# Acylcarnitines in human BT-474 breast cancer cells across doses of the FASN inhibitors TVB-2640 and TVB-3166

BT-474 is a HER2-amplified human breast cancer cell line. Here the cells were treated for 24 hours with a range of concentrations, from 1 nM to 5 µM, of TVB-2640 (denifanstat) or TVB-3166, two inhibitors of fatty acid synthase (FASN), or with DMSO vehicle. FASN builds palmitate from acetyl-CoA and malonyl-CoA, so blocking it is expected to let malonyl-CoA build up and to cut the supply of newly made long-chain fatty acids. Acylcarnitines were profiled in methanol cell extracts by triple-quadrupole scanning for precursors of the carnitine fragment at m/z 85.

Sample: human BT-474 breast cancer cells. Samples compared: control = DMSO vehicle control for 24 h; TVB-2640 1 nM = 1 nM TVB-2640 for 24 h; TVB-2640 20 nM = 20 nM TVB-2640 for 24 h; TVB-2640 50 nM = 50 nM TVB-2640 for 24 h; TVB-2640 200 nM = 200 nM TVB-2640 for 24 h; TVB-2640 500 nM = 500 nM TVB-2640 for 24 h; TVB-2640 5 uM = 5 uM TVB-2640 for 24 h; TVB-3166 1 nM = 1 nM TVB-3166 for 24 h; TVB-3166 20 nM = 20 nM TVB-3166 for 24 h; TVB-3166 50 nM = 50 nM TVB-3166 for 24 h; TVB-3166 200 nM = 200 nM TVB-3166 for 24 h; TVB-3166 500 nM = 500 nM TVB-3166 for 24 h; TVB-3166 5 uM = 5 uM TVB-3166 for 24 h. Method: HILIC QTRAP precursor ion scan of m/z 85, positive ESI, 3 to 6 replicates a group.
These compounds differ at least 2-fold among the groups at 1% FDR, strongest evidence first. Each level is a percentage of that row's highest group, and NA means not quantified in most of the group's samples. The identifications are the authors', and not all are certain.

name,control,TVB-2640 1 nM,TVB-2640 20 nM,TVB-2640 50 nM,TVB-2640 200 nM,TVB-2640 500 nM,TVB-2640 5 uM,TVB-3166 1 nM,TVB-3166 20 nM,TVB-3166 50 nM,TVB-3166 200 nM,TVB-3166 500 nM,TVB-3166 5 uM
CAR 14:0,88,77,66,50,12,6,3,100,78,53,10,6,4
CAR 16:0,83,87,67,56,14,8,5,100,77,59,16,9,6
Butyrylcarnitine,89,92,79,62,27,15,10,100,78,61,21,11,7
CAR 3:0;DC,6,8,6,6,17,34,100,7,6,6,11,24,49
CAR 16:1,96,90,78,67,23,13,10,100,91,70,20,15,13
CAR 18:1,85,81,90,68,27,22,12,100,90,80,37,21,18
CAR 18:0,78,100,81,70,37,29,20,92,80,68,42,36,22
CAR 12:0,88,86,77,62,38,29,37,100,79,69,21,30,19
CAR 15:0,86,100,70,84,33,38,34,97,91,72,42,30,23
CAR 14:1,100,95,80,87,36,26,22,95,94,87,36,45,34
CAR 17:0,79,66,89,54,37,49,29,100,98,76,40,40,32
CAR 17:1,71,66,100,45,21,54,46,84,85,72,43,50,42

Malonylcarnitine stays near its vehicle level up to 50 nM, then climbs with dose from 200 nM and peaks at 5 µM TVB-2640, where it is more than ten times its level in vehicle-treated cells; at 5 µM TVB-3166 it reaches about half that peak. This fits malonyl-CoA piling up behind the blocked enzyme. Over the same doses, saturated and monounsaturated long-chain acylcarnitines such as 14:0, 16:0 and 16:1 fall to roughly a tenth or less of their highest level, in line with reduced de novo synthesis of palmitate and its products.